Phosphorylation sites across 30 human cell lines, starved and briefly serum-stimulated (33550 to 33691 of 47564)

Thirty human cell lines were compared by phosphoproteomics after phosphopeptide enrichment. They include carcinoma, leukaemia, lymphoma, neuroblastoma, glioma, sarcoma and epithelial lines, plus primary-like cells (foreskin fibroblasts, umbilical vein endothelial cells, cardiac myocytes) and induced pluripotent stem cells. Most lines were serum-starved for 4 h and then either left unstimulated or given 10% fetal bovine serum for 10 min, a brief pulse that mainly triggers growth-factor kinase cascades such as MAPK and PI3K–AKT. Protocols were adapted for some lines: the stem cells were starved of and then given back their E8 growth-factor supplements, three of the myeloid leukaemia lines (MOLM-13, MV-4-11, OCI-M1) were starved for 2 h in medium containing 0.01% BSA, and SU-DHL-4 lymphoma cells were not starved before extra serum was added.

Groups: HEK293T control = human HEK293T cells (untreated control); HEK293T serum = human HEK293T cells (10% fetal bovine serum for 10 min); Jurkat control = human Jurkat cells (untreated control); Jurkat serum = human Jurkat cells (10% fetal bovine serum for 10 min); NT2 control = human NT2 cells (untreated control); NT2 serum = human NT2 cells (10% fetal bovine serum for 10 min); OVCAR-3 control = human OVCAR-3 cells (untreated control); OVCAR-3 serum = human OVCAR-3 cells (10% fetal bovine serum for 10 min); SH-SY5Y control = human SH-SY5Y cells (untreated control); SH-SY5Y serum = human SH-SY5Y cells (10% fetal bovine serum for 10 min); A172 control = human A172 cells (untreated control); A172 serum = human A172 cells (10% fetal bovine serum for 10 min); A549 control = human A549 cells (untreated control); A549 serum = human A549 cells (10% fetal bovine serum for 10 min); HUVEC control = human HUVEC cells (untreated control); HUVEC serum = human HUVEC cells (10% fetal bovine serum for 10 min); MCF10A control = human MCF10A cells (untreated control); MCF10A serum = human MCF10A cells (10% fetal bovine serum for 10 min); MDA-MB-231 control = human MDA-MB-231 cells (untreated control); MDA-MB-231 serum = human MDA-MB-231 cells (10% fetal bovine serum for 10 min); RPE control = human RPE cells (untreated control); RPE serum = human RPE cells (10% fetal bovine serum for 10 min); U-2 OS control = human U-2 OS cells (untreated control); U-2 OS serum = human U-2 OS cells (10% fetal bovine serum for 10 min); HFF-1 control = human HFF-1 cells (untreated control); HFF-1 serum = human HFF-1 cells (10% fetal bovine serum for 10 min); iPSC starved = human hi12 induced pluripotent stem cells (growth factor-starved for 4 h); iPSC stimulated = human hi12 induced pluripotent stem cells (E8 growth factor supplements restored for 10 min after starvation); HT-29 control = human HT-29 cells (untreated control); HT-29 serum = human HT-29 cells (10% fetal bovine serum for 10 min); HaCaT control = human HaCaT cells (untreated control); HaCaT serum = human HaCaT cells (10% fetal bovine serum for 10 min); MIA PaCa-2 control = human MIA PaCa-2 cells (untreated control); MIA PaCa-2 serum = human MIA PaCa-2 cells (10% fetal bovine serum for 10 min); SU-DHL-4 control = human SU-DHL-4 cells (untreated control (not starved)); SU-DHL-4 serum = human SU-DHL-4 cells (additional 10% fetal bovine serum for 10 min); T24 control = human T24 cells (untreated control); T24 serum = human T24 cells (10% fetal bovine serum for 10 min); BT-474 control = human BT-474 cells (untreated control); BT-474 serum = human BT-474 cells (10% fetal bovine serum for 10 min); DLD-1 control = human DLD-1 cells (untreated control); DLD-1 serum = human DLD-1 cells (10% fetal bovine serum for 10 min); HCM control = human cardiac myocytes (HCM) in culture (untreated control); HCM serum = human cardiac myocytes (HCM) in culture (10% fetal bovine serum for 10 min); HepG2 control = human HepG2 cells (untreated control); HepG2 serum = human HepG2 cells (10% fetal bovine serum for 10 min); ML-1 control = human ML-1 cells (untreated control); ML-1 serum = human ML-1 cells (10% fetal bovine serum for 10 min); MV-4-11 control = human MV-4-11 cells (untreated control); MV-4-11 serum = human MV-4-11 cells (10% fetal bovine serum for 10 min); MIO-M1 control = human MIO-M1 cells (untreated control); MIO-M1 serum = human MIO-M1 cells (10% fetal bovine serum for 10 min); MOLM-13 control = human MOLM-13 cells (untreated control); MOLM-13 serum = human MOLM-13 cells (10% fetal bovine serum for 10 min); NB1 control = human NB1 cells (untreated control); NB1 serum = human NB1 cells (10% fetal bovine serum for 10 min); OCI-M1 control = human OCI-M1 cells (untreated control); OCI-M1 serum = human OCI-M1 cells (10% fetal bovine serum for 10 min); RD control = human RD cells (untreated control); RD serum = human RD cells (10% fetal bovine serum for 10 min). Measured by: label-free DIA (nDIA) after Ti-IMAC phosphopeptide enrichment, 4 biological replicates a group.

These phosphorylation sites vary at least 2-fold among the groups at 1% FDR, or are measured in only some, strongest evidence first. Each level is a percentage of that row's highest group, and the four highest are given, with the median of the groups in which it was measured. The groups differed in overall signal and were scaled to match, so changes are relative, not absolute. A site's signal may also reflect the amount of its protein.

DDHD1 S790 [Q8NEL9]: DLD-1 serum (100), HFF-1 serum (81), HEK293T control (38), HCM serum (36), median of 10 (23); FOXO3 S90 [O43524]: BT-474 control (100), BT-474 serum (79), NB1 control (41), NB1 serum (23), median of 8 (22); ERCC6L S810 [Q2NKX8]: T24 control (100), iPSC stimulated (74), HEK293T control (74), HEK293T serum (70), median of 32 (39); LRCH3 Y595 [Q96II8]: HUVEC serum (100), SH-SY5Y control (67), ML-1 serum (43), HepG2 serum (30), median of 20 (10); TBCD T802 [Q9BTW9]: OCI-M1 serum (100), BT-474 serum (88), BT-474 control (85), OCI-M1 control (59), median of 12 (23); SRP54 T191 [P61011]: ML-1 control (100), RPE control (71), ML-1 serum (57), OCI-M1 control (14), median of 6 (14); BLM T127 [P54132]: Jurkat control (100), OCI-M1 control (75), HEK293T serum (64), T24 control (63), median of 20 (23); SNX27 Y75 [Q96L92]: MV-4-11 serum (100), MV-4-11 control (71), SU-DHL-4 control (23), SU-DHL-4 serum (3); ZNF90 S74 [Q03938]: iPSC stimulated (100), iPSC starved (87), OCI-M1 control (36), OCI-M1 serum (21), median of 6 (21); ERRFI1 S276 [Q9UJM3]: MIA PaCa-2 control (100), MIA PaCa-2 serum (63), T24 serum (12), ML-1 control (5), median of 8 (4); DENND2B S550 [P78524]: U-2 OS control (100), U-2 OS serum (64), RPE serum (63), ML-1 control (59), median of 14 (17); MYBL2 T440 [P10244]: OCI-M1 control (100), NB1 control (92), MV-4-11 control (77), OCI-M1 serum (72), median of 22 (48); GCFC2 S47 [P16383]: MDA-MB-231 control (100), MIO-M1 control (51), SH-SY5Y control (26), MIO-M1 serum (20), median of 16 (12); PLCE1 S1699 [Q9P212]: OVCAR-3 control (100), ML-1 serum (79), OVCAR-3 serum (59), ML-1 control (57), median of 8 (7); TMEM237 T98 [Q96Q45]: MDA-MB-231 control (100), A549 control (81), ML-1 control (80), SH-SY5Y control (62), median of 22 (17); EXO1 S510 [Q9UQ84]: OVCAR-3 serum (100), DLD-1 serum (96), MV-4-11 control (88), MV-4-11 serum (85), median of 12 (17); MCM2 S754 [P49736]: MOLM-13 serum (100), MOLM-13 control (81), OCI-M1 serum (4), OCI-M1 control (3); HCN3 S655 [Q9P1Z3]: NB1 control (100), NB1 serum (24), NT2 control (5), NT2 serum (<1); MTCL1 S618 [Q9Y4B5]: MDA-MB-231 serum (100), MDA-MB-231 control (95), A549 control (71), A549 serum (60), median of 24 (22); SCYL2 T712 [Q6P3W7]: OVCAR-3 control (100), OVCAR-3 serum (<1); RIMS2 S944 [Q9UQ26]: NB1 control (100), NB1 serum (88), BT-474 control (35), BT-474 serum (25), median of 10 (8).
CSRNP3 S577 [Q8WYN3]: NB1 control (100), NB1 serum (79), OVCAR-3 serum (7), OVCAR-3 control (6), median of 6 (6); MARK2 T466 [Q7KZI7]: HFF-1 serum (100), OVCAR-3 control (79), MIO-M1 serum (54), OVCAR-3 serum (52), median of 6 (52); CDC42EP1 S27 [Q00587]: RPE serum (100), HCM serum (68), HCM control (66), MDA-MB-231 control (16), median of 10 (7); INTS6 S243 [Q9UL03]: MOLM-13 control (100), HepG2 serum (68), MOLM-13 serum (46), HepG2 control (43), median of 6 (43); FKBPL T242 [Q9UIM3]: HCM control (100), HCM serum (35), MCF10A control (20), iPSC stimulated (18), median of 8 (13); SAAL1 S237 [Q96ER3]: U-2 OS serum (100), U-2 OS control (87), Jurkat control (66), Jurkat serum (31), median of 8 (27); TACC2 T1426 [O95359]: HaCaT serum (100), HaCaT control (81), OVCAR-3 control (37), OVCAR-3 serum (27), median of 6 (27); GIPC2 S31 [Q8TF65]: HepG2 control (100), HepG2 serum (98), HT-29 control (9), HT-29 serum (<1); CABIN1 S11 [Q9Y6J0]: SH-SY5Y serum (100), MV-4-11 control (70), MCF10A serum (66), HEK293T serum (62), median of 10 (39); SAMSN1 S123 [Q9NSI8]: MCF10A serum (100), MCF10A control (<1); DEPDC7 S18 [Q96QD5]: NB1 serum (100), OCI-M1 serum (57), OCI-M1 control (46), MOLM-13 serum (41), median of 14 (24); FBXO6 S258 [Q9NRD1]: OCI-M1 serum (100), OCI-M1 control (85), MV-4-11 control (39), MV-4-11 serum (34), median of 22 (15); MED24 T712 [O75448]: OCI-M1 control (100), OCI-M1 serum (82), A172 control (50), A172 serum (5), median of 6 (5); PTGES2 S90 [Q9H7Z7]: SU-DHL-4 control (100), SU-DHL-4 serum (71), HepG2 control (56), HepG2 serum (42), median of 8 (17); MFF S295 [Q9GZY8]: RD serum (100), RD control (80), MIO-M1 control (72), MIO-M1 serum (58), median of 8 (49); SLA2 S10 [Q9H6Q3]: Jurkat serum (100), Jurkat control (100), MV-4-11 control (12), MV-4-11 serum (9); MACF1 S2027 [Q9UPN3]: MV-4-11 control (100), MV-4-11 serum (94), HCM serum (21), MOLM-13 serum (20), median of 6 (20); MTFR1L S110 [Q9H019]: Jurkat control (100), Jurkat serum (59), OCI-M1 serum (55), MV-4-11 serum (52), median of 14 (19); PFKFB4 S275 [Q16877]: OCI-M1 control (100), OCI-M1 serum (90), MOLM-13 serum (82), MOLM-13 control (57), median of 6 (57); CEP43 S228 [O95684]: HEK293T control (100), RPE serum (91), HEK293T serum (50), SH-SY5Y control (28), median of 12 (12); ANK2 S2642 [Q01484]: NB1 serum (100), NB1 control (93), SH-SY5Y serum (14), OVCAR-3 serum (9), median of 6 (9).
AFF3 S938 [P51826]: MOLM-13 serum (100), MOLM-13 control (46), MIO-M1 control (20), HEK293T control (12), median of 12 (9); SASH1 Y697 [O94885]: HFF-1 control (100), RPE serum (100), HFF-1 serum (81), A549 serum (72), median of 20 (17); FMN1 S286 [Q68DA7]: NB1 control (100), NB1 serum (68), MIO-M1 control (35), RD control (33), median of 8 (33); HIRIP3 S492 [Q9BW71]: HEK293T serum (100), SH-SY5Y serum (97), BT-474 control (58), U-2 OS control (54), median of 26 (26); RAPGEF3 T380 [O95398]: ML-1 serum (100), ML-1 control (91), HUVEC control (43), HUVEC serum (43), median of 8 (26); EPSTI1 S15 [Q96J88]: OCI-M1 control (100), OCI-M1 serum (27), HT-29 serum (23), HaCaT serum (22), median of 8 (4); TLE3 T319 [Q04726]: BT-474 control (100), BT-474 serum (74), ML-1 control (41), ML-1 serum (37), median of 8 (21); ZNF711 T671 [Q9Y462]: U-2 OS serum (100), U-2 OS control (66), HEK293T serum (2), HEK293T control (2); FANCI T1247 [Q9NVI1]: HUVEC control (100), HUVEC serum (74), MCF10A serum (49), MCF10A control (48), median of 6 (48); PDZD8 S1011 [Q8NEN9]: OCI-M1 control (100), OCI-M1 serum (60), DLD-1 serum (13), DLD-1 control (8), median of 6 (8); SETD1A S1517 [O15047]: DLD-1 serum (100), NB1 control (58), T24 control (34), RPE serum (34), median of 8 (32); APC S2323 [P25054]: HEK293T serum (100), HEK293T control (73), OVCAR-3 serum (73), MOLM-13 serum (70), median of 12 (26); AHNAK2 S688 [Q8IVF2]: HCM control (100), HCM serum (30), HaCaT serum (6), HaCaT control (<1); BMPR2 S571 [Q13873]: HCM control (100), HCM serum (40), HT-29 control (3), HT-29 serum (2); KLRG2 S72 and/or S77 [A4D1S0]: OVCAR-3 control (100), NT2 control (75), NT2 serum (43), OVCAR-3 serum (33), median of 8 (12); NRIP1 S252 [P48552]: HT-29 serum (100), HT-29 control (65), A549 serum (44), A549 control (36), median of 6 (36); DCLK1 S305 [O15075]: HCM serum (100), HCM control (98), NB1 serum (27), BT-474 control (27), median of 10 (21); PLEC S361 [Q15149]: HFF-1 control (100), HFF-1 serum (67), HCM control (40), HCM serum (39), median of 10 (15); NES T757 [P48681]: RD serum (100), RD control (61), A172 serum (13), U-2 OS control (13), median of 8 (12); MKI67 S299 [P46013]: iPSC stimulated (100), SH-SY5Y serum (50), iPSC starved (49), MDA-MB-231 serum (36), median of 12 (30); LPXN S188 [O60711]: SU-DHL-4 serum (100), SU-DHL-4 control (91), MV-4-11 serum (64), MV-4-11 control (60), median of 10 (45).
DCTPP1 S24 [Q9H773]: SU-DHL-4 serum (100), SU-DHL-4 control (62), DLD-1 control (6), DLD-1 serum (3); RIF1 S1394 [Q5UIP0]: OCI-M1 serum (100), iPSC stimulated (98), SH-SY5Y serum (58), HEK293T serum (45), median of 14 (12); IP6K1 S146 [Q92551]: Jurkat control (100), HEK293T control (81), SH-SY5Y serum (81), Jurkat serum (77), median of 20 (57); HMGB1 S42 [P09429]: SU-DHL-4 serum (100), SU-DHL-4 control (71), HT-29 serum (30), Jurkat control (28), median of 8 (11); DCTN4 S198 [Q9UJW0]: HFF-1 serum (100), HCM serum (36), HEK293T serum (29), HEK293T control (26), median of 6 (26); TKT S345 [P29401]: A549 control (100), A549 serum (86), ML-1 serum (40), ML-1 control (29), median of 6 (29); PPFIA2 S687 [O75334]: MIO-M1 serum (100), MIO-M1 control (58), HCM serum (43), NB1 serum (18), median of 6 (18); LRRC47 S520 [Q8N1G4]: NT2 serum (100), iPSC stimulated (93), Jurkat serum (91), HUVEC serum (87), median of 58 (38); TRAF3IP2 Y558 [O43734]: HCM serum (100), HepG2 control (13), HepG2 serum (1), HCM control (<1); E2F8 S52 [A0AVK6]: SU-DHL-4 control (100), SU-DHL-4 serum (70), Jurkat serum (7), MV-4-11 control (6), median of 8 (5); RBMXL1 S175 [Q96E39]: HCM serum (100), HCM control (33), RD serum (28), ML-1 serum (26), median of 8 (26); NBEA S2138 [Q8NFP9]: A549 control (100), A549 serum (48), iPSC stimulated (40), SH-SY5Y serum (16), median of 18 (5); APC2 S2129 [O95996]: NB1 serum (100), NB1 control (79), SU-DHL-4 control (21), SU-DHL-4 serum (2); PARVB S54 [Q9HBI1]: U-2 OS serum (100), MCF10A serum (83), U-2 OS control (65), OCI-M1 serum (57), median of 12 (11); STX8 S160 [Q9UNK0]: HCM control (100), HCM serum (93), NB1 serum (12), ML-1 serum (10), median of 8 (8); PRKDC S1052 [P78527]: MOLM-13 control (100), SU-DHL-4 control (70), MOLM-13 serum (57), SU-DHL-4 serum (40), median of 10 (13); CDCA3 T37 [Q99618]: DLD-1 serum (100), DLD-1 control (99), MDA-MB-231 serum (80), HaCaT serum (80), median of 12 (75); LARP4B S488 [Q92615]: MCF10A serum (100), A172 control (72), MCF10A control (71), A172 serum (61), median of 8 (23); ARPC5L S64 [Q9BPX5]: A172 control (100), T24 control (99), MDA-MB-231 serum (99), OVCAR-3 control (98), median of 60 (63); VPS13C T522 [Q709C8]: BT-474 serum (100), HUVEC serum (55), HUVEC control (41), NB1 control (36), median of 10 (27); KIRREL1 Y653 [Q96J84]: MCF10A control (100), HUVEC serum (32), MCF10A serum (28), ML-1 serum (19), median of 8 (13).
NSD2 Y175 [O96028]: MIO-M1 serum (100), HEK293T control (60), MV-4-11 control (58), MV-4-11 serum (49), median of 16 (18); TIAM1 S594 [Q13009]: MDA-MB-231 control (100), MDA-MB-231 serum (25), iPSC stimulated (6), iPSC starved (2); RGPD4 S1608 [Q7Z3J3]: NT2 control (100), NT2 serum (88), RD control (60), RD serum (58), median of 32 (35); TMEM59 S321 [Q9BXS4]: HCM serum (100), HCM control (73), RD control (15), RD serum (14), median of 10 (10); HERC6 S20 [Q8IVU3]: HT-29 control (100), HT-29 serum (88), RD serum (4), RD control (4); CTBP2 S164 [P56545]: HT-29 control (100), MCF10A serum (70), HT-29 serum (62), RPE control (61), median of 32 (26); CDC6 S108 [Q99741]: iPSC stimulated (100), iPSC starved (76), Jurkat control (14), Jurkat serum (11), median of 6 (11); RALGPS1 S342 [Q5JS13]: BT-474 control (100), BT-474 serum (87), A549 control (43), OVCAR-3 control (39), median of 28 (16); HECW2 S415 [Q9P2P5]: HaCaT serum (100), HCM serum (49), HCM control (35), HaCaT control (35), median of 14 (25); TBC1D1 S235 [Q86TI0]: OVCAR-3 serum (100), OVCAR-3 control (89), HCM control (47), ML-1 control (37), median of 14 (24); ZMAT4 S121 [Q9H898]: iPSC stimulated (100), iPSC starved (58), NT2 control (54), NT2 serum (20), median of 6 (20); HSPH1 S493 [Q92598]: DLD-1 serum (100), ML-1 control (94), ML-1 serum (93), DLD-1 control (60), median of 20 (21); SPINDOC S310 [Q9BUA3]: SH-SY5Y control (100), Jurkat control (91), T24 serum (79), SH-SY5Y serum (63), median of 14 (16); NAV1 S757 [Q8NEY1]: NB1 serum (100), NB1 control (57), RD serum (49), RD control (33), median of 10 (19); SEC24C S308 [P53992]: BT-474 control (100), MCF10A control (63), HUVEC serum (50), MCF10A serum (43), median of 10 (40); MAPK4 S434 [P31152]: MCF10A serum (100), MCF10A control (92), NB1 serum (91), NB1 control (83), median of 8 (16); TOX2 S199 [Q96NM4]: T24 control (100), T24 serum (98), RD serum (33), MDA-MB-231 control (24), median of 6 (24); ANXA5 T118 [P08758]: ML-1 serum (100), ML-1 control (96), HCM control (71), HFF-1 control (67), median of 10 (66); SHANK2 S1430 [Q9UPX8]: HepG2 control (100), BT-474 control (65), iPSC stimulated (48), NT2 control (42), median of 12 (26); CDCA3 S172 [Q99618]: A549 serum (100), OCI-M1 control (16), NT2 control (14), OCI-M1 serum (13), median of 14 (6); NES S1175 [P48681]: MIA PaCa-2 control (100), MIA PaCa-2 serum (28), SH-SY5Y control (16), NT2 control (7), median of 8 (4).
BNIP3 S59 [Q12983]: ML-1 serum (100), ML-1 control (<1); RREB1 S180 [Q92766]: OVCAR-3 serum (100), T24 serum (61), MIA PaCa-2 serum (51), MIA PaCa-2 control (51), median of 14 (29); NCF2 T233 [P19878]: MV-4-11 serum (100), MV-4-11 control (81), HaCaT control (43), SU-DHL-4 control (40), median of 10 (20); ELFN2 S737 [Q5R3F8]: U-2 OS control (100), OVCAR-3 control (62), U-2 OS serum (59), OVCAR-3 serum (2); NKX2-1 S18 [P43699]: ML-1 serum (100), ML-1 control (19), OVCAR-3 control (3), OVCAR-3 serum (1); CRIM1 S1020 [Q9NZV1]: ML-1 control (100), ML-1 serum (68), HCM control (47), HUVEC serum (38), median of 12 (11); JUND T117 [P17535]: RPE serum (100), MOLM-13 serum (85), MV-4-11 control (62), MV-4-11 serum (61), median of 14 (41); PKP4 S77 [Q99569]: HFF-1 control (100), HFF-1 serum (55), T24 serum (13), T24 control (2); MICAL3 S1627 [Q7RTP6]: OVCAR-3 control (100), OVCAR-3 serum (52), NB1 control (41), NB1 serum (29), median of 22 (9); ZFHX3 T1588 [Q15911]: OVCAR-3 serum (100), RD control (6), RD serum (3), OVCAR-3 control (<1); PUS3 T466 [Q9BZE2]: OCI-M1 serum (100), OCI-M1 control (94), iPSC stimulated (58), iPSC starved (42), median of 12 (17); DOCK10 S1410 [Q96BY6]: RD serum (100), RD control (93), HCM control (71), MV-4-11 serum (60), median of 16 (10); CDKL5 S306 [O76039]: HT-29 control (100), HT-29 serum (93), NT2 control (69), NT2 serum (52), median of 10 (34); DDR2 S444 [Q16832]: A172 control (100), A172 serum (97), HUVEC serum (60), NB1 serum (47), median of 8 (46); RICTOR S265 [Q6R327]: A549 control (100), A549 serum (67), MDA-MB-231 serum (39), OCI-M1 control (36), median of 14 (18); ARHGAP5 S1115 [Q13017]: MDA-MB-231 serum (100), T24 serum (100), MIA PaCa-2 control (91), MDA-MB-231 control (78), median of 16 (26); KMT2E S854 [Q8IZD2]: MV-4-11 control (100), ML-1 control (75), MOLM-13 serum (60), HCM control (58), median of 18 (28); EEFSEC S525 [P57772]: MOLM-13 serum (100), MOLM-13 control (89), SU-DHL-4 control (84), HepG2 serum (72), median of 14 (24); MAP1A S117 [P78559]: U-2 OS serum (100), Jurkat serum (48), Jurkat control (38), U-2 OS control (21), median of 6 (21); TSHZ1 S489 [Q6ZSZ6]: HEK293T control (100), HaCaT control (80), HT-29 serum (79), HT-29 control (73), median of 16 (29); GOLGA5 S203 [Q8TBA6]: MV-4-11 control (100), BT-474 control (66), BT-474 serum (55), MV-4-11 serum (49), median of 10 (21).
ERBIN T786 [Q96RT1]: HFF-1 control (100), HFF-1 serum (48), HCM control (35), DLD-1 serum (7), median of 6 (7); SYTL3 S272 [Q4VX76]: RD control (100), RD serum (39), NB1 control (8), NB1 serum (<1); SYT7 Y49 [O43581]: HepG2 serum (100), HepG2 control (70), MIA PaCa-2 serum (19), HaCaT control (18), median of 8 (10); LCP1 S290 [P13796]: SU-DHL-4 control (100), SU-DHL-4 serum (85), OCI-M1 serum (23), OCI-M1 control (21), median of 12 (11); NOL4L T380 [Q96MY1]: HT-29 control (100), HUVEC control (100), HT-29 serum (92), HUVEC serum (81), median of 6 (81); KDM3A S819 [Q9Y4C1]: MV-4-11 control (100), MV-4-11 serum (91), OCI-M1 serum (39), OCI-M1 control (25), median of 18 (15); CASK Y12 [O14936]: BT-474 serum (100), NB1 serum (40), NB1 control (26), BT-474 control (<1); ARHGEF19 S101 [Q8IW93]: iPSC stimulated (100), BT-474 control (80), iPSC starved (78), OVCAR-3 control (72), median of 12 (36); PRKACA S339 [P17612]: Jurkat control (100), U-2 OS serum (82), A172 control (56), RPE serum (52), median of 24 (18); NSFL1C Y167 [Q9UNZ2]: SU-DHL-4 serum (100), SU-DHL-4 control (78), MOLM-13 serum (56), MOLM-13 control (49), median of 10 (25); PHLPP1 S324 [O60346]: HepG2 control (100), HepG2 serum (70), BT-474 serum (17), iPSC stimulated (9), median of 6 (9); LIMA1 S365 [Q9UHB6]: NB1 serum (100), HaCaT serum (9), T24 serum (5), HaCaT control (4), median of 6 (4); SIPA1L3 T1069 [O60292]: RPE serum (100), OVCAR-3 serum (63), HCM serum (57), ML-1 serum (52), median of 20 (18); DOCK4 S1787 [Q8N1I0]: MDA-MB-231 serum (100), HUVEC control (62), T24 control (55), HUVEC serum (50), median of 8 (35); LUZP1 T249 [Q86V48]: MIO-M1 control (100), HepG2 serum (43), MCF10A control (38), U-2 OS control (31), median of 10 (22); HOXA5 S95 [P20719]: MCF10A control (100), OVCAR-3 control (78), OVCAR-3 serum (76), MCF10A serum (69), median of 10 (19).